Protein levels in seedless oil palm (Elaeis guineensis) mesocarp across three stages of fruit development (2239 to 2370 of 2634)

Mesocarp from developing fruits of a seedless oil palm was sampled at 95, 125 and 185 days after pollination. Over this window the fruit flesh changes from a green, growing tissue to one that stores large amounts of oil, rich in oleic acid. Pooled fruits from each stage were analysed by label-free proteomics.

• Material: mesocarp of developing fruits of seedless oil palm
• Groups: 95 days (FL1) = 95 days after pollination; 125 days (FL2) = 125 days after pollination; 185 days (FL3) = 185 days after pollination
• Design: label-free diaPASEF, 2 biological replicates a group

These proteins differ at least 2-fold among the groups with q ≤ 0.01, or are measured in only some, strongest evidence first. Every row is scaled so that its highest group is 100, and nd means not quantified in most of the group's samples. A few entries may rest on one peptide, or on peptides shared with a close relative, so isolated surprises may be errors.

XP_010927348.1 protein NUCLEAR FUSION DEFECTIVE 4 (ncbi_105049416): 95 days (FL1) = 43, 125 days (FL2) = nd, 185 days (FL3) = 100; XP_010907308.1 putative hydrolase C777.06c isoform X1 (ncbi_105033971): 95 days (FL1) = 59, 125 days (FL2) = 44, 185 days (FL3) = 100; XP_029120068.1 26S proteasome non-ATPase regulatory subunit 4 homolog isoform X1 (ncbi_105044059): 95 days (FL1) = 100, 125 days (FL2) = 63, 185 days (FL3) = 47; XP_010904747.1 60S ribosomal protein L30 (ncbi_105032092): 95 days (FL1) = 100, 125 days (FL2) = 44, 185 days (FL3) = 40; XP_010928836.1 30S ribosomal protein 2, chloroplastic (ncbi_105050488): 95 days (FL1) = 100, 125 days (FL2) = 48, 185 days (FL3) = 61; XP_029116207.1 uncharacterized protein LOC114912677 (ncbi_114912677): 95 days (FL1) = 100, 125 days (FL2) = 72, 185 days (FL3) = 40; XP_010931655.1 serine/arginine-rich splicing factor SR30 isoform X1 (ncbi_105052521): 95 days (FL1) = nd, 125 days (FL2) = 38, 185 days (FL3) = 100; XP_010941685.1 40S ribosomal protein S11 (ncbi_105059888): 95 days (FL1) = 76, 125 days (FL2) = 100, 185 days (FL3) = 49; XP_010932385.1 uncharacterized protein LOC105053063 (ncbi_105053063): 95 days (FL1) = 100, 125 days (FL2) = 55, 185 days (FL3) = 39; XP_010930358.1 glutathione S-transferase zeta class (ncbi_105051555): 95 days (FL1) = 85, 125 days (FL2) = 48, 185 days (FL3) = 100; XP_029122496.1 serine/arginine-rich splicing factor SR45 (ncbi_105051719): 95 days (FL1) = 47, 125 days (FL2) = 100, 185 days (FL3) = 44; XP_010911892.1 probable alkaline/neutral invertase D (ncbi_105037950): 95 days (FL1) = 43, 125 days (FL2) = 62, 185 days (FL3) = 100; XP_010916969.1 reticulon-like protein B3 (ncbi_105041675): 95 days (FL1) = 48, 125 days (FL2) = 68, 185 days (FL3) = 100; XP_010905864.1 protease Do-like 7 (ncbi_105032956): 95 days (FL1) = 45, 125 days (FL2) = 81, 185 days (FL3) = 100; XP_010941853.1 probable N-acetyl-gamma-glutamyl-phosphate reductase, chloroplastic isoform X1 (ncbi_105060005): 95 days (FL1) = 47, 125 days (FL2) = 100, 185 days (FL3) = 77; XP_010930621.1 tRNA (guanine(10)-N2)-methyltransferase homolog (ncbi_105051734): 95 days (FL1) = 44, 125 days (FL2) = 100, 185 days (FL3) = 72; XP_010913679.1 plasma membrane ATPase (ncbi_105039277): 95 days (FL1) = 44, 125 days (FL2) = 100, 185 days (FL3) = 76; XP_010938598.1 flowering time control protein FY (ncbi_105057634): 95 days (FL1) = nd, 125 days (FL2) = 100, 185 days (FL3) = 46; XP_010924826.1 COP1-interactive protein 1 (ncbi_105047556): 95 days (FL1) = 45, 125 days (FL2) = 100, 185 days (FL3) = 98; XP_010936406.1 protein PYRICULARIA ORYZAE RESISTANCE 21 (ncbi_105056044): 95 days (FL1) = 100, 125 days (FL2) = 43, 185 days (FL3) = nd; XP_010916160.1 uncharacterized protein LOC105041067 (ncbi_105041067): 95 days (FL1) = 100, 125 days (FL2) = 57, 185 days (FL3) = 41; XP_010942153.1 transmembrane 9 superfamily member 11 (ncbi_105060239): 95 days (FL1) = 44, 125 days (FL2) = 57, 185 days (FL3) = 100; XP_010937178.1 O-fucosyltransferase 31 (ncbi_105056618): 95 days (FL1) = nd, 125 days (FL2) = 38, 185 days (FL3) = 100; XP_010914484.1 60S ribosomal protein L18-3 (ncbi_105039870): 95 days (FL1) = 100, 125 days (FL2) = 47, 185 days (FL3) = 98; XP_010917030.1 NAP1-related protein 2 (ncbi_105041721): 95 days (FL1) = 64, 125 days (FL2) = 100, 185 days (FL3) = 48; XP_010908130.1 ubiquitin carboxyl-terminal hydrolase 9 (ncbi_105034613): 95 days (FL1) = 43, 125 days (FL2) = 71, 185 days (FL3) = 100; XP_010908865.1 FT-interacting protein 3-like (ncbi_105035134): 95 days (FL1) = 39, 125 days (FL2) = 49, 185 days (FL3) = 100; XP_010906823.2 protein LIGHT-DEPENDENT SHORT HYPOCOTYLS 6 (ncbi_105033641): 95 days (FL1) = 100, 125 days (FL2) = 79, 185 days (FL3) = 41.
XP_010935003.1 AP-2 complex subunit mu isoform X1 (ncbi_105055015): 95 days (FL1) = 46, 125 days (FL2) = 44, 185 days (FL3) = 100; XP_010926005.1 uncharacterized protein LOC105048409 isoform X1 (ncbi_105048409): 95 days (FL1) = 49, 125 days (FL2) = 72, 185 days (FL3) = 100; XP_010912273.1 uncharacterized protein LOC105038237 (ncbi_105038237): 95 days (FL1) = nd, 125 days (FL2) = 45, 185 days (FL3) = 100; XP_010907355.1 protein ACCUMULATION AND REPLICATION OF CHLOROPLASTS 6, chloroplastic isoform X1 (ncbi_105034030): 95 days (FL1) = 48, 125 days (FL2) = 67, 185 days (FL3) = 100; XP_010941681.1 thioredoxin O, mitochondrial (ncbi_105059885): 95 days (FL1) = 100, 125 days (FL2) = 88, 185 days (FL3) = 50; XP_010933565.1 RNA-binding KH domain-containing protein PEPPER (ncbi_105053924): 95 days (FL1) = 100, 125 days (FL2) = 81, 185 days (FL3) = 50; XP_010907933.1 translation initiation factor eIF-2B subunit gamma (ncbi_105034452): 95 days (FL1) = 39, 125 days (FL2) = 55, 185 days (FL3) = 100; XP_010931803.1 protein EXPORTIN 1A (ncbi_105052628): 95 days (FL1) = 49, 125 days (FL2) = 41, 185 days (FL3) = 100; XP_010936467.1 putative G3BP-like protein (ncbi_105056089): 95 days (FL1) = 87, 125 days (FL2) = 100, 185 days (FL3) = 46; XP_010942275.1 serine/threonine-protein phosphatase 2A 65 kDa regulatory subunit A beta isoform (ncbi_105060308): 95 days (FL1) = 46, 125 days (FL2) = 67, 185 days (FL3) = 100; XP_010929993.1 zinc finger CCCH domain-containing protein 65 isoform X1 (ncbi_105051321): 95 days (FL1) = 64, 125 days (FL2) = 100, 185 days (FL3) = 44; XP_010923201.1 ras-related protein Rab2BV isoform X1 (ncbi_105046343): 95 days (FL1) = nd, 125 days (FL2) = 45, 185 days (FL3) = 100; XP_029117722.1 beta-fructofuranosidase, insoluble isoenzyme 4-like (ncbi_105038442): 95 days (FL1) = 69, 125 days (FL2) = 100, 185 days (FL3) = 48; XP_010937104.1 thyroid adenoma-associated protein homolog (ncbi_105056566): 95 days (FL1) = nd, 125 days (FL2) = 100, 185 days (FL3) = 49; XP_029124241.1 uncharacterized protein LOC105058230 isoform X1 (ncbi_105058230): 95 days (FL1) = 78, 125 days (FL2) = 100, 185 days (FL3) = 49; XP_010941282.1 triosephosphate isomerase, chloroplastic (ncbi_105059611): 95 days (FL1) = 100, 125 days (FL2) = 54, 185 days (FL3) = 48; XP_010926109.1 protein VAC14 homolog isoform X1 (ncbi_105048491): 95 days (FL1) = nd, 125 days (FL2) = 46, 185 days (FL3) = 100; XP_010911608.1 short-chain dehydrogenase reductase 3b (ncbi_105037663): 95 days (FL1) = 100, 125 days (FL2) = 73, 185 days (FL3) = 42; XP_010909089.1 protein CLP1 homolog (ncbi_105035271): 95 days (FL1) = 47, 125 days (FL2) = 96, 185 days (FL3) = 100; XP_010933011.1 SAP-like protein BP-73 isoform X1 (ncbi_105053515): 95 days (FL1) = 100, 125 days (FL2) = 46, 185 days (FL3) = 47; XP_010926957.1 40S ribosomal protein S12 (ncbi_105049098): 95 days (FL1) = 100, 125 days (FL2) = 95, 185 days (FL3) = 48; XP_010917284.1 transmembrane 9 superfamily member 2 (ncbi_105041914): 95 days (FL1) = 40, 125 days (FL2) = 80, 185 days (FL3) = 100; XP_010933559.1 glutamate dehydrogenase 2, mitochondrial (ncbi_105053917): 95 days (FL1) = 48, 125 days (FL2) = 50, 185 days (FL3) = 100; XP_019704842.1 LOW QUALITY PROTEIN: protein TSS (ncbi_105040890): 95 days (FL1) = 100, 125 days (FL2) = 80, 185 days (FL3) = 41; XP_010936526.1 LOW QUALITY PROTEIN: MFP1 attachment factor 1-like (ncbi_105056140): 95 days (FL1) = 100, 125 days (FL2) = 87, 185 days (FL3) = 47; XP_010942889.1 C2 and GRAM domain-containing protein At1g03370 (ncbi_105060754): 95 days (FL1) = 81, 125 days (FL2) = 44, 185 days (FL3) = 100; XP_010912607.1 N-terminal acetyltransferase A complex auxiliary subunit NAA15 (ncbi_105038463): 95 days (FL1) = 49, 125 days (FL2) = 71, 185 days (FL3) = 100; XP_010931741.1 universal stress protein PHOS32 (ncbi_105052586): 95 days (FL1) = 100, 125 days (FL2) = 65, 185 days (FL3) = 48.
YP_006073141.1 ribosomal protein L14 (ncbi_12079424): 95 days (FL1) = 100, 125 days (FL2) = 42, 185 days (FL3) = 43; XP_019701565.2 vacuolar protein-sorting-associated protein 33 homolog (ncbi_105061150): 95 days (FL1) = nd, 125 days (FL2) = 40, 185 days (FL3) = 100; XP_010916695.1 bet1-like protein At4g14600 (ncbi_105041420): 95 days (FL1) = nd, 125 days (FL2) = 44, 185 days (FL3) = 100; XP_010913007.1 acetolactate synthase 1, chloroplastic (ncbi_105038802): 95 days (FL1) = 46, 125 days (FL2) = 86, 185 days (FL3) = 100; XP_010935791.1 2-methyl-6-phytyl-1,4-hydroquinone methyltransferase 1, chloroplastic (ncbi_105055609): 95 days (FL1) = 41, 125 days (FL2) = 49, 185 days (FL3) = 100; XP_010915874.1 probable tocopherol cyclase, chloroplastic isoform X1 (ncbi_105040851): 95 days (FL1) = 44, 125 days (FL2) = 82, 185 days (FL3) = 100; XP_010939255.1 uncharacterized protein LOC105058138 isoform X1 (ncbi_105058138): 95 days (FL1) = 92, 125 days (FL2) = 100, 185 days (FL3) = 45; XP_010920819.1 probable AMP deaminase (ncbi_105044580): 95 days (FL1) = 42, 125 days (FL2) = 51, 185 days (FL3) = 100; XP_010941574.1 gamma-soluble NSF attachment protein (ncbi_105059821): 95 days (FL1) = 43, 125 days (FL2) = 53, 185 days (FL3) = 100; XP_010926098.2 alpha,alpha-trehalose-phosphate synthase (ncbi_105048485): 95 days (FL1) = 39, 125 days (FL2) = 91, 185 days (FL3) = 100; XP_010937960.1 sorting nexin 2B (ncbi_105057167): 95 days (FL1) = 47, 125 days (FL2) = 100, 185 days (FL3) = 51; XP_029121480.1 copper-transporting ATPase PAA1, chloroplastic isoform X1 (ncbi_105048622): 95 days (FL1) = 98, 125 days (FL2) = 39, 185 days (FL3) = 100; XP_010941677.1 nuclear transcription factor Y subunit C-4 (ncbi_105059881): 95 days (FL1) = 100, 125 days (FL2) = 42, 185 days (FL3) = nd; XP_010929848.1 probably inactive leucine-rich repeat receptor-like protein kinase At3g28040 (ncbi_105051222): 95 days (FL1) = 100, 125 days (FL2) = 72, 185 days (FL3) = 43; XP_010935092.1 uncharacterized protein LOC105055079 (ncbi_105055079): 95 days (FL1) = 92, 125 days (FL2) = 100, 185 days (FL3) = 42; XP_010929006.1 KH domain-containing protein At5g56140 (ncbi_105050618): 95 days (FL1) = nd, 125 days (FL2) = 100, 185 days (FL3) = 43; XP_029116243.1 peptidyl-prolyl cis-trans isomerase FKBP13, chloroplastic isoform X1 (ncbi_105059911): 95 days (FL1) = 91, 125 days (FL2) = 100, 185 days (FL3) = 48; XP_010920023.1 phosphomevalonate kinase, peroxisomal (ncbi_105043965): 95 days (FL1) = 45, 125 days (FL2) = 84, 185 days (FL3) = 100; XP_010913926.1 60S ribosomal protein L6 (ncbi_105039467): 95 days (FL1) = 100, 125 days (FL2) = 49, 185 days (FL3) = 69; XP_019707298.1 crocetin glucosyltransferase, chloroplastic, partial (ncbi_105048037): 95 days (FL1) = 43, 125 days (FL2) = 100, 185 days (FL3) = 71; XP_010917631.3 LOW QUALITY PROTEIN: uncharacterized protein LOC105042207 (ncbi_105042207): 95 days (FL1) = 44, 125 days (FL2) = 63, 185 days (FL3) = 100; XP_010926240.1 UBP1-associated protein 2B isoform X1 (ncbi_105048592): 95 days (FL1) = 76, 125 days (FL2) = 100, 185 days (FL3) = 45; XP_010927709.1 uncharacterized protein At3g27210 isoform X1 (ncbi_105049673): 95 days (FL1) = 42, 125 days (FL2) = 100, 185 days (FL3) = nd; XP_010914430.1 uncharacterized protein LOC105039839 isoform X1 (ncbi_105039839): 95 days (FL1) = 100, 125 days (FL2) = 69, 185 days (FL3) = 42; XP_010943617.1 uncharacterized protein LOC105061305 (ncbi_105061305): 95 days (FL1) = 100, 125 days (FL2) = 53, 185 days (FL3) = 46; XP_010934193.1 ER membrane protein complex subunit 8/9 homolog (ncbi_105054403): 95 days (FL1) = 100, 125 days (FL2) = 99, 185 days (FL3) = 46; XP_010917905.1 uncharacterized protein LOC105042407 (ncbi_105042407): 95 days (FL1) = 100, 125 days (FL2) = 48, 185 days (FL3) = 59; XP_029116285.1 serine/threonine-protein phosphatase BSL3 isoform X1 (ncbi_105059841): 95 days (FL1) = 100, 125 days (FL2) = 42, 185 days (FL3) = 63.
XP_010907620.1 NEDD8 ultimate buster 1 (ncbi_105034246): 95 days (FL1) = 42, 125 days (FL2) = 82, 185 days (FL3) = 100; XP_029123629.1 serine/threonine-protein phosphatase PP2A-2 catalytic subunit isoform X1 (ncbi_105054619): 95 days (FL1) = 49, 125 days (FL2) = 100, 185 days (FL3) = 71; XP_010915962.1 sirohydrochlorin ferrochelatase, chloroplastic isoform X1 (ncbi_105040911): 95 days (FL1) = 41, 125 days (FL2) = 100, 185 days (FL3) = 40; XP_010932478.1 thioredoxin-like 3-1, chloroplastic (ncbi_105053129): 95 days (FL1) = 100, 125 days (FL2) = 67, 185 days (FL3) = 48; XP_010912106.1 probable prolyl 4-hydroxylase 4 (ncbi_105038110): 95 days (FL1) = 45, 125 days (FL2) = 100, 185 days (FL3) = 57; XP_010919383.1 cytochrome P450 84A1 (ncbi_105043511): 95 days (FL1) = nd, 125 days (FL2) = 40, 185 days (FL3) = 100; XP_010933673.1 peroxisome biogenesis protein 19-2 (ncbi_105054005): 95 days (FL1) = 97, 125 days (FL2) = 100, 185 days (FL3) = 49; XP_010939819.1 polypyrimidine tract-binding protein homolog 1 isoform X1 (ncbi_105058559): 95 days (FL1) = 40, 125 days (FL2) = 100, 185 days (FL3) = 81; XP_010923336.1 uncharacterized protein LOC105046445 (ncbi_105046445): 95 days (FL1) = 100, 125 days (FL2) = 44, 185 days (FL3) = 48; XP_010912108.1 transcription factor 25 (ncbi_105038114): 95 days (FL1) = nd, 125 days (FL2) = 46, 185 days (FL3) = 100; XP_010916167.1 protein CASP (ncbi_105041072): 95 days (FL1) = 48, 125 days (FL2) = 94, 185 days (FL3) = 100; XP_010913223.1 heat shock protein 81-1 (ncbi_105038974): 95 days (FL1) = 100, 125 days (FL2) = 75, 185 days (FL3) = 49; XP_010937813.1 40S ribosomal protein S26 (ncbi_105057069): 95 days (FL1) = 100, 125 days (FL2) = 59, 185 days (FL3) = 48; XP_010908349.1 mitochondrial Rho GTPase 1 isoform X1 (ncbi_105034773): 95 days (FL1) = 44, 125 days (FL2) = 55, 185 days (FL3) = 100; XP_010930238.1 probable diaminopimelate decarboxylase, chloroplastic (ncbi_105051470): 95 days (FL1) = 50, 125 days (FL2) = 69, 185 days (FL3) = 100; NP_001306838.1 tetraspanin-3 (ncbi_105044652): 95 days (FL1) = 61, 125 days (FL2) = 47, 185 days (FL3) = 100; XP_010917620.1 transmembrane emp24 domain-containing protein p24beta3 (ncbi_105042199): 95 days (FL1) = 54, 125 days (FL2) = 42, 185 days (FL3) = 100; XP_010918171.1 dynamin-related protein 5A (ncbi_105042581): 95 days (FL1) = 45, 125 days (FL2) = 67, 185 days (FL3) = 100; XP_010941718.1 fructose-1,6-bisphosphatase 1, chloroplastic (ncbi_105059908): 95 days (FL1) = 60, 125 days (FL2) = 49, 185 days (FL3) = 100; XP_010909977.1 DNA-directed RNA polymerases I and III subunit RPAC2 (ncbi_105035955): 95 days (FL1) = 100, 125 days (FL2) = 97, 185 days (FL3) = 43; XP_010940240.2 calcium-dependent protein kinase 26 (ncbi_105058879): 95 days (FL1) = 87, 125 days (FL2) = 100, 185 days (FL3) = 43; XP_010913620.1 small nuclear ribonucleoprotein E isoform X1 (ncbi_105039240): 95 days (FL1) = 100, 125 days (FL2) = 47, 185 days (FL3) = 63; XP_010926577.1 uncharacterized endoplasmic reticulum membrane protein YGL010W (ncbi_105048819): 95 days (FL1) = nd, 125 days (FL2) = 49, 185 days (FL3) = 100; XP_029120053.1 probable 26S proteasome non-ATPase regulatory subunit 3 isoform X1 (ncbi_105044019): 95 days (FL1) = 43, 125 days (FL2) = 42, 185 days (FL3) = 100; XP_010906790.2 uncharacterized protein LOC105033615 (ncbi_105033615): 95 days (FL1) = 100, 125 days (FL2) = 49, 185 days (FL3) = 65; XP_010916577.1 STOREKEEPER protein (ncbi_105041341): 95 days (FL1) = 100, 125 days (FL2) = 77, 185 days (FL3) = 45; XP_010906719.1 uncharacterized protein LOC105033553 (ncbi_105033553): 95 days (FL1) = 46, 125 days (FL2) = 62, 185 days (FL3) = 100; XP_010930600.1 ran-binding protein M homolog (ncbi_105051723): 95 days (FL1) = 42, 125 days (FL2) = 65, 185 days (FL3) = 100.
XP_010905150.1 probable acyl-activating enzyme 16, chloroplastic isoform X1 (ncbi_105032403): 95 days (FL1) = 44, 125 days (FL2) = 50, 185 days (FL3) = 100; XP_010931979.1 succinate dehydrogenase subunit 4, mitochondrial (ncbi_105052741): 95 days (FL1) = 59, 125 days (FL2) = 48, 185 days (FL3) = 100; XP_029121928.1 WPP domain-interacting protein 2 isoform X1 (ncbi_105050036): 95 days (FL1) = 100, 125 days (FL2) = 55, 185 days (FL3) = 42; XP_010917649.1 mediator of RNA polymerase II transcription subunit 23 (ncbi_105042227): 95 days (FL1) = 100, 125 days (FL2) = 41, 185 days (FL3) = 66; XP_010942061.1 hydroxycinnamoyltransferase 1 (ncbi_105060154): 95 days (FL1) = nd, 125 days (FL2) = 43, 185 days (FL3) = 100; XP_010933645.1 coatomer subunit alpha-1 (ncbi_105053984): 95 days (FL1) = 41, 125 days (FL2) = 47, 185 days (FL3) = 100; XP_010929169.1 heat shock 70 kDa protein (ncbi_105050739): 95 days (FL1) = nd, 125 days (FL2) = 46, 185 days (FL3) = 100; XP_010923220.1 NADPH-dependent aldo-keto reductase, chloroplastic (ncbi_105046353): 95 days (FL1) = 100, 125 days (FL2) = 89, 185 days (FL3) = 49; XP_010936730.2 1-deoxy-D-xylulose 5-phosphate reductoisomerase, chloroplastic (ncbi_105056285): 95 days (FL1) = 46, 125 days (FL2) = 42, 185 days (FL3) = 100; XP_010907781.1 proline--tRNA ligase, chloroplastic/mitochondrial isoform X1 (ncbi_105034351): 95 days (FL1) = 46, 125 days (FL2) = 73, 185 days (FL3) = 100; XP_010920396.2 chorismate synthase 2, chloroplastic (ncbi_105044276): 95 days (FL1) = 47, 125 days (FL2) = 100, 185 days (FL3) = 98; XP_010912491.2 serine/threonine-protein kinase SAPK7 (ncbi_105038391): 95 days (FL1) = 42, 125 days (FL2) = 100, 185 days (FL3) = 85; XP_019711187.1 zinc finger CCCH domain-containing protein 45 isoform X1 (ncbi_105059791): 95 days (FL1) = 100, 125 days (FL2) = 42, 185 days (FL3) = nd; XP_010939835.1 spliceosome-associated protein 130 A (ncbi_105058570): 95 days (FL1) = 40, 125 days (FL2) = 52, 185 days (FL3) = 100; XP_010928433.1 omega-6 fatty acid desaturase, endoplasmic reticulum isozyme 2 (ncbi_105050201): 95 days (FL1) = nd, 125 days (FL2) = 100, 185 days (FL3) = 41; XP_010939006.1 flavin-containing monooxygenase FMO GS-OX-like 9 isoform X1 (ncbi_105057962): 95 days (FL1) = nd, 125 days (FL2) = 49, 185 days (FL3) = 100; XP_019710058.1 cullin-3A isoform X1 (ncbi_105056562): 95 days (FL1) = 40, 125 days (FL2) = 69, 185 days (FL3) = 100; XP_019704871.1 splicing factor 3B subunit 1 (ncbi_105041847): 95 days (FL1) = 100, 125 days (FL2) = 45, 185 days (FL3) = 41; XP_010940318.1 vacuolar protein sorting-associated protein 41 homolog (ncbi_105058932): 95 days (FL1) = 61, 125 days (FL2) = 47, 185 days (FL3) = 100; XP_010920160.1 acyl-CoA-binding domain-containing protein 5 isoform X1 (ncbi_105044066): 95 days (FL1) = 48, 125 days (FL2) = 55, 185 days (FL3) = 100.